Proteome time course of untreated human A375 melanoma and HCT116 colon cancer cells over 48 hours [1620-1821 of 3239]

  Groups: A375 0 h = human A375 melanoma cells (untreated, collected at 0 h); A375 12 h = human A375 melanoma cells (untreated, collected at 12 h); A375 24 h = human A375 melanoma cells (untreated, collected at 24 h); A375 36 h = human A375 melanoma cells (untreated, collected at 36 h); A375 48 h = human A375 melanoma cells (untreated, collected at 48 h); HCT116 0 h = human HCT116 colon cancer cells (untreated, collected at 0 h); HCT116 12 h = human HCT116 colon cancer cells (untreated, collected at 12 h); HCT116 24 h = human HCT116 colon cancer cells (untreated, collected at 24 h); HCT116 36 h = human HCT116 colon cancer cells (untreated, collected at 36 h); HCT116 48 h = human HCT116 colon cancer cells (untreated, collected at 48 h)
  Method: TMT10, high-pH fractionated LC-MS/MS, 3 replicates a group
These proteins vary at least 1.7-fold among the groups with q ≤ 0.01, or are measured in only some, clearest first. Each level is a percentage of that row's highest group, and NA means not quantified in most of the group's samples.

symbol	protein	A375 0 h	A375 12 h	A375 24 h	A375 36 h	A375 48 h	HCT116 0 h	HCT116 12 h	HCT116 24 h	HCT116 36 h	HCT116 48 h
BLVRB	Flavin reductase (NADPH)	44	45	43	47	49	94	89	95	96	100
MPZL1	Myelin protein zero-like protein 1	48	50	56	57	58	76	82	96	100	98
PLXNB2	Plexin-B2	61	58	56	58	58	94	90	95	95	100
CARMIL2	Capping protein, Arp2/3 and myosin-I linker protein 2	44	51	47	54	57	86	100	90	92	98
NCOR1	Nuclear receptor corepressor 1	83	88	93	95	100	35	38	33	33	34
TSPYL1	Testis-specific Y-encoded-like protein 1	72	70	63	56	50	93	100	91	99	91
MANBA	Beta-mannosidase	57	54	54	61	72	75	75	82	93	100
MROH6	Maestro heat-like repeat-containing protein family member 6	32	31	40	29	35	100	100	86	73	68
PLIN3	Perilipin-3	31	30	34	37	40	93	62	100	52	80
BCKDHB	2-oxoisovalerate dehydrogenase subunit beta, mitochondrial	57	60	72	85	100	50	46	55	59	72
MRFAP1	MORF4 family-associated protein 1	100	72	74	51	45	91	80	77	68	74
ADGRG1	Adhesion G-protein coupled receptor G1	89	92	100	90	79	52	50	54	58	52
ERCC1	DNA excision repair protein ERCC-1	88	85	87	97	100	46	47	43	47	49
CLCC1	Chloride channel CLIC-like protein 1	94	92	98	96	100	57	53	54	57	59
HCFC2	Host cell factor 2	86	100	97	93	90	54	46	50	51	52
WDR6	tRNA (34-2'-O)-methyltransferase regulator WDR6	100	85	69	68	61	78	66	54	56	53
TRIM62	E3 ubiquitin-protein ligase TRIM62	49	56	77	83	100	43	36	34	35	36
FOXR2	Forkhead box protein R2	100	88	84	83	71	55	55	48	38	43
ANXA1	Annexin A1	74	82	92	100	95	46	47	53	52	54
STC2	Stanniocalcin-2	25	25	19	15	18	100	97	69	49	37
TWF2	Twinfilin-2	65	73	92	100	86	43	48	58	55	55
ULBP3	UL16-binding protein 3	58	57	52	48	51	93	93	97	100	97
IFT81	Intraflagellar transport protein 81 homolog	73	78	89	89	100	56	56	53	56	56
TESC	Calcineurin B homologous protein 3	52	57	64	81	100	45	49	46	45	50
CDK5	Cyclin-dependent kinase 5	88	89	90	91	100	58	53	51	54	59
PRMT9	Protein arginine N-methyltransferase 9	78	78	85	86	100	64	64	48	50	52
TMOD1	Tropomodulin-1	14	21	26	21	38	59	60	69	95	100
NQO2	Ribosyldihydronicotinamide dehydrogenase [quinone]	50	56	61	68	73	86	91	97	99	100
MPI	Mannose-6-phosphate isomerase	51	51	62	72	100	46	44	43	49	63
ANGPTL4	Angiopoietin-related protein 4	100	79	73	63	49	38	57	34	39	43
CMPK2	UMP-CMP kinase 2, mitochondrial	91	95	90	90	100	47	43	42	48	51
WDR89	WD repeat-containing protein 89	57	59	63	67	71	87	99	100	100	96
RFC4	Replication factor C subunit 4	60	60	60	55	58	93	97	100	99	95
CFL1	Cofilin-1	71	96	60	100	62	42	38	49	42	46
PHC3	Polyhomeotic-like protein 3	47	49	51	49	49	93	89	99	100	100
SEL1L3	Protein sel-1 homolog 3	100	63	9	17	11	80	31	20	24	19
BCL9	B-cell CLL/lymphoma 9 protein	66	73	84	87	100	47	53	56	61	64
LEF1	Lymphoid enhancer-binding factor 1	77	88	100	92	92	34	42	36	38	34
BPNT2	Golgi-resident adenosine 3',5'-bisphosphate 3'-phosphatase	97	100	96	88	87	54	53	54	55	54
RBMXL1	RNA binding motif protein, X-linked-like-1	62	78	80	85	100	39	55	44	44	47
TARS3	Threonine--tRNA ligase 2, cytoplasmic	44	51	45	46	52	76	100	90	91	90
ZNF609	Zinc finger protein 609	69	74	86	89	100	56	55	60	63	65
EIF4G1	Eukaryotic translation initiation factor 4 gamma 1	64	62	60	57	50	93	78	100	75	83
AXL	Tyrosine-protein kinase receptor UFO	100	91	78	70	64	71	81	68	54	50
AKT2	RAC-beta serine/threonine-protein kinase	82	91	100	99	96	55	57	60	62	60
LRATD2	Protein LRATD2	49	58	72	82	100	27	28	23	24	24
GOPC	Golgi-associated PDZ and coiled-coil motif-containing protein	61	61	58	57	59	97	96	99	99	100
ARID5B	AT-rich interactive domain-containing protein 5B	48	49	79	100	94	29	23	32	38	55
CARD19	Caspase recruitment domain-containing protein 19	76	78	83	85	100	53	49	46	49	52
MPST	3-mercaptopyruvate sulfurtransferase	54	52	47	55	67	93	95	89	97	100
CRYZL1	Quinone oxidoreductase-like protein 1	57	59	65	69	76	84	84	88	92	100
SGK3	Serine/threonine-protein kinase Sgk3	78	57	37	40	45	100	82	47	55	51
RNF123	E3 ubiquitin-protein ligase RNF123	64	73	83	91	100	41	41	41	45	50
FGD4	FYVE, RhoGEF and PH domain-containing protein 4	69	74	84	95	100	53	53	55	59	61
NIBAN1	Protein Niban 1	90	92	100	88	75	50	50	54	56	52
KIAA0513	Uncharacterized protein KIAA0513	54	63	76	86	100	38	40	38	43	48
PLTP	Phospholipid transfer protein	94	91	80	90	97	96	100	59	44	44
SLC38A10	Solute carrier family 38 member 10	40	40	42	40	41	80	76	92	96	100
CYTH2	Cytohesin-2	67	70	84	87	100	49	46	52	53	52
MAD2L1	Mitotic spindle assembly checkpoint protein MAD2A	62	63	59	53	51	83	86	100	79	80
TNFRSF6B	Tumor necrosis factor receptor superfamily member 6B	25	23	16	21	15	100	54	45	42	38
ZMYM1	Zinc finger MYM-type protein 1	72	67	63	56	54	92	92	98	100	89
KIF20A	Kinesin-like protein KIF20A	100	82	65	55	48	77	69	70	69	61
SHANK2	SH3 and multiple ankyrin repeat domains protein 2	37	37	32	36	41	93	100	89	99	96
HACD2	Very-long-chain (3R)-3-hydroxyacyl-CoA dehydratase 2	59	56	52	50	49	100	91	100	97	98
ABHD17C	Alpha/beta hydrolase domain-containing protein 17C	55	61	73	84	100	56	60	48	46	44
CEP170B	Centrosomal protein of 170 kDa protein B	56	61	60	62	66	93	100	100	98	96
CRIM1	Cysteine-rich motor neuron 1 protein	100	85	64	57	44	59	53	39	35	36
COX14	Cytochrome c oxidase assembly protein COX14	72	87	95	100	93	47	56	66	64	66
CYP20A1	Cytochrome P450 20A1	88	94	100	92	90	47	53	52	51	52
SMCR8	Guanine nucleotide exchange protein SMCR8	84	84	95	94	100	56	59	57	54	56
HEXA	Beta-hexosaminidase subunit alpha	62	62	70	81	100	51	49	47	49	52
EXOC3	Exocyst complex component 3	76	80	93	92	100	58	57	61	64	66
PRKAR1B	cAMP-dependent protein kinase type I-beta regulatory subunit	100	97	93	79	48	71	69	65	65	57
ACOX1	Peroxisomal acyl-coenzyme A oxidase 1	48	48	53	55	59	79	87	87	91	100
HS2ST1	Heparan sulfate 2-O-sulfotransferase 1	58	61	66	63	61	76	84	88	98	100
ZUP1	Zinc finger-containing ubiquitin peptidase 1	73	55	44	35	35	100	82	75	61	50
PFAS	Phosphoribosylformylglycinamidine synthase	100	98	88	94	86	55	54	53	53	52
CNKSR1	Connector enhancer of kinase suppressor of ras 1	26	27	21	19	24	78	93	83	89	100
IFIT1	Antiviral innate immune response effector IFIT1	55	70	93	100	100	32	32	39	48	55
SMUG1	Single-strand selective monofunctional uracil DNA glycosylase	80	88	84	99	100	43	46	43	43	51
RPL37A	Large ribosomal subunit protein eL43	50	73	46	84	33	62	50	100	36	65
PCCB	Propionyl-CoA carboxylase beta chain, mitochondrial	50	56	72	77	100	56	62	71	83	99
PI4KB	Phosphatidylinositol 4-kinase beta	100	96	99	99	97	69	63	55	59	59
GMNN	Geminin	66	67	72	57	48	72	86	100	93	94
CDK1	Cyclin-dependent kinase 1	79	78	74	64	54	91	91	100	85	89
FAHD2A/FAHD2B	Oxaloacetate tautomerase FAHD2A, mitochondrial	56	58	65	76	92	86	86	88	94	100
ASL	Argininosuccinate lyase	50	54	58	63	66	84	91	92	94	100
HSPBAP1	HSPB1-associated protein 1	74	73	79	83	100	41	41	38	36	37
STARD7	StAR-related lipid transfer protein 7, mitochondrial	72	69	65	58	53	98	99	100	96	85
MMUT	Methylmalonyl-CoA mutase, mitochondrial	50	51	58	63	77	71	76	80	86	100
GPS2	G protein pathway suppressor 2	81	83	88	91	100	51	53	57	57	59
METTL14	N(6)-adenosine-methyltransferase non-catalytic subunit METTL14	55	64	83	81	92	59	70	87	93	100
PGK1	Phosphoglycerate kinase 1	66	80	64	100	62	47	52	53	50	55
KDM5C	Lysine-specific demethylase 5C	76	84	98	98	100	50	52	49	53	58
CD59	CD59 glycoprotein	63	73	90	100	47	26	35	34	30	35
NAF1	H/ACA ribonucleoprotein complex non-core subunit NAF1	53	59	65	57	51	72	96	100	93	84
ZNF644	Zinc finger protein 644	73	57	45	43	35	100	96	82	86	81
SRRM2	Serine/arginine repetitive matrix protein 2	55	57	56	53	54	88	90	100	90	92
CLYBL	Citramalyl-CoA lyase, mitochondrial	23	25	20	24	28	73	71	71	82	100
PANX1	Pannexin-1	56	53	50	48	43	100	92	91	91	89
RGL2	Ral guanine nucleotide dissociation stimulator-like 2	73	67	72	84	100	57	50	45	46	51
IQCJ-SCHIP1		93	83	76	81	100	54	56	51	42	38
ARL4C	ADP-ribosylation factor-like protein 4C	100	77	65	52	42	45	47	52	53	57
CLK2	Dual specificity protein kinase CLK2	83	93	100	95	92	47	55	59	62	62
PSAT1	Phosphoserine aminotransferase	64	62	65	60	56	93	92	100	92	72
PRSS8	Prostasin	18	21	18	21	22	50	57	61	78	100
TECPR1	Tectonin beta-propeller repeat-containing protein 1	55	60	76	85	100	44	40	47	51	55
PELO	Protein pelota homolog	73	68	66	58	56	91	91	100	98	93
ARHGAP19	Rho GTPase-activating protein 19	83	70	62	54	48	96	100	94	92	90
ETV6	Transcription factor ETV6	61	68	79	88	100	45	45	49	55	63
LYPLA2	Acyl-protein thioesterase 2	77	84	79	100	94	49	53	52	54	56
HSDL1	Inactive hydroxysteroid dehydrogenase-like protein 1	49	49	58	62	69	70	71	93	98	100
PTRH2	Peptidyl-tRNA hydrolase 2, mitochondrial	58	59	68	65	66	75	85	96	97	100
GALNT5	Polypeptide N-acetylgalactosaminyltransferase 5	47	39	34	39	43	100	72	55	47	42
CHML	Rab proteins geranylgeranyltransferase component A 2	99	96	100	91	84	53	52	50	53	53
HLA-C	HLA class I histocompatibility antigen, C alpha chain	35	39	51	54	61	61	70	83	90	100
ARF5	ADP-ribosylation factor 5	50	52	54	57	61	88	94	94	92	100
LCMT2	tRNA wybutosine-synthesizing protein 4	100	95	92	89	81	52	54	46	47	45
BIRC5	Baculoviral IAP repeat-containing protein 5	86	72	54	47	46	100	95	89	82	75
RHOC	Rho-related GTP-binding protein RhoC	89	86	97	98	100	49	48	55	55	60
HSPA1B/HSPA1A	Heat shock 70 kDa protein 1B	57	60	51	47	41	89	92	100	89	97
RASSF3	Ras association domain-containing protein 3	45	51	54	54	60	49	60	67	80	100
ARHGEF11	Rho guanine nucleotide exchange factor 11	75	78	86	91	100	60	61	56	59	61
IFT74	Intraflagellar transport protein 74 homolog	68	76	89	89	100	53	55	58	59	58
RCHY1	RING finger and CHY zinc finger domain-containing protein 1	50	58	54	53	53	95	100	96	96	85
NEO1	Neogenin	50	46	42	43	43	91	100	90	94	96
CYP51A1	Lanosterol 14-alpha demethylase	55	55	62	63	57	77	88	96	99	100
FBXW8	F-box/WD repeat-containing protein 8	63	66	82	87	100	49	48	50	48	50
SCFD2	Sec1 family domain-containing protein 2	60	50	43	46	49	100	95	84	84	87
TRIM26	Tripartite motif-containing protein 26	78	74	67	61	55	93	95	97	99	100
VAPA	Vesicle-associated membrane protein-associated protein A	56	55	59	58	64	93	99	98	99	100
TPRN	Taperin	100	87	75	62	50	88	97	97	93	82
TIMM17B	Mitochondrial import inner membrane translocase subunit Tim17-B	99	97	90	93	100	64	59	52	58	55
SLC44A1	Choline transporter-like protein 1	54	59	75	79	100	46	48	51	55	63
ZNHIT6	Box C/D snoRNA protein 1	100	90	81	67	53	86	89	82	74	62
KEAP1	Kelch-like ECH-associated protein 1	66	50	44	45	45	100	90	83	82	71
SSBP4/SSBP2	Single-stranded DNA-binding protein 4	75	77	87	86	100	49	48	43	53	56
SUMF1	Formylglycine-generating enzyme	52	48	53	55	63	87	77	85	90	100
NAA40	N-alpha-acetyltransferase 40	99	100	99	87	81	59	61	59	54	49
SNTB2	Beta-2-syntrophin	61	61	72	81	100	45	45	45	47	49
SACS	Sacsin	94	88	90	91	100	66	64	60	61	57
ESCO2	N-acetyltransferase ESCO2	76	63	52	50	49	100	92	88	86	77
AGA	N(4)-(beta-N-acetylglucosaminyl)-L-asparaginase	71	70	84	76	100	49	48	43	37	44
LAS1L	Ribosomal biogenesis protein LAS1L	100	97	92	88	88	69	65	66	64	57
MLLT3	Protein AF-9	66	73	71	77	100	36	36	28	34	46
MAPK8	Mitogen-activated protein kinase 8	49	51	57	54	57	81	93	100	100	97
NCOA6	Nuclear receptor coactivator 6	91	94	93	90	100	61	52	53	52	55
MYC	Myc proto-oncogene protein	40	40	36	33	33	96	100	78	67	52
RNF213	E3 ubiquitin-protein ligase RNF213	66	64	71	79	100	60	58	55	58	65
SCNM1	Sodium channel modifier 1	92	100	90	68	53	44	39	46	42	42
EVI5L	EVI5-like protein	39	47	63	65	93	57	69	75	76	100
POLR3D	DNA-directed RNA polymerase III subunit RPC4	97	92	98	97	100	64	65	62	62	57
TMED10	Transmembrane emp24 domain-containing protein 10	47	49	55	56	63	85	74	100	70	91
COL4A2	Collagen alpha-2(IV) chain	100	92	91	92	96	47	45	35	35	33
S1PR2	Sphingosine 1-phosphate receptor 2	53	62	72	80	100	40	43	33	38	37
SYNCRIP	Heterogeneous nuclear ribonucleoprotein Q	53	57	64	61	63	79	95	100	93	92
ZNF146	Zinc finger protein OZF	60	55	48	41	45	100	96	82	76	74
MAN1A1	Mannosyl-oligosaccharide 1,2-alpha-mannosidase IA	47	46	48	46	47	63	61	68	81	100
TIMP2	Metalloproteinase inhibitor 2	58	64	67	61	62	82	94	100	100	98
CHMP4C	Charged multivesicular body protein 4c	33	37	38	40	61	89	82	100	92	89
NCAPD3	Condensin-2 complex subunit D3	100	94	76	62	51	88	78	68	69	65
TMOD2	Tropomodulin-2	57	64	73	79	100	50	46	49	52	64
KDM6B	Lysine-specific demethylase 6B	93	86	100	84	81	47	46	48	50	46
DNAJC1	DnaJ homolog subfamily C member 1	64	55	48	48	51	99	100	90	84	85
TCF3	Transcription factor E2-alpha	60	59	51	48	48	80	85	100	99	86
CCDC14	Coiled-coil domain-containing protein 14	100	87	81	77	72	53	60	49	48	51
TJAP1	Tight junction-associated protein 1	90	91	93	96	100	58	53	53	56	56
ASAH1	Acid ceramidase	60	57	57	57	65	79	79	79	87	100
HM13	Signal peptide peptidase	81	81	93	100	91	53	55	58	56	56
F13A1	Coagulation factor XIII A chain	76	71	49	39	43	100	100	75	63	42
SIRT7	NAD-dependent protein deacetylase sirtuin-7	59	50	51	40	35	100	89	87	80	77
FAM111B	Serine protease FAM111B	100	96	85	68	58	57	61	65	61	58
EHHADH	Peroxisomal bifunctional enzyme	72	60	45	50	54	100	89	76	86	99
PARP2	Poly [ADP-ribose] polymerase 2	64	71	75	65	55	74	91	100	97	87
ABHD3	Phospholipase ABHD3	56	43	36	38	43	100	95	66	75	87
FAM114A1	Protein NOXP20	55	55	58	74	100	60	59	57	65	77
PGM1	Phosphoglucomutase-1	74	80	93	100	91	57	60	64	70	82
RRAGA	Ras-related GTP-binding protein A	100	95	90	81	72	63	58	54	56	55
EIF5	Eukaryotic translation initiation factor 5	51	52	54	53	54	79	80	100	70	79
HOXC10	Homeobox protein Hox-C10	84	88	100	91	94	50	49	50	50	51
PGM2	Phosphopentomutase	89	89	94	93	100	55	54	57	59	62
ASPM	Abnormal spindle-like microcephaly-associated protein	100	85	70	63	56	54	53	48	47	44
PWWP3A	PWWP domain-containing DNA repair factor 3A	52	49	51	51	57	90	100	99	100	96
VPS39	Vam6/Vps39-like protein	79	79	86	89	100	62	53	49	55	57
PPP1R3D	Protein phosphatase 1 regulatory subunit 3D	83	86	98	90	100	49	59	43	46	47
ITPA	Inosine triphosphate pyrophosphatase	86	100	94	96	98	48	50	50	52	49
STK11	Serine/threonine-protein kinase STK11	49	54	55	58	67	82	86	93	100	99
MFSD1	Lysosomal dipeptide transporter MFSD1	81	80	92	100	97	44	36	44	45	37
DIAPH3	Protein diaphanous homolog 3	50	47	44	42	41	95	100	91	88	85
HLA-E	HLA class I histocompatibility antigen, alpha chain E	52	53	55	50	49	65	70	77	84	100
BOLA1	BolA-like protein 1	33	40	44	42	51	90	98	95	100	93
FPGS	Folylpolyglutamate synthase, mitochondrial	76	62	50	45	40	100	97	67	77	59
NFIA	Nuclear factor 1 A-type	36	34	41	40	52	76	91	91	100	100
RAB5B	Ras-related protein Rab-5B	72	73	85	87	100	51	50	51	62	71
ANKRD13A	Ankyrin repeat domain-containing protein 13A	73	76	84	92	100	52	48	49	50	52
ARHGAP35	Rho GTPase-activating protein 35	82	82	88	92	100	64	60	57	62	64
ZNF512B	Zinc finger protein 512B	80	77	83	86	100	50	48	46	46	44
CASP3	Caspase-3	100	92	96	87	87	54	53	53	55	55
CAP1	Adenylyl cyclase-associated protein 1	61	74	88	100	70	42	53	62	61	65
MCM2	DNA replication licensing factor MCM2	71	69	66	61	55	89	83	100	82	90
FUCA1	Tissue alpha-L-fucosidase	67	59	54	61	68	98	91	78	88	100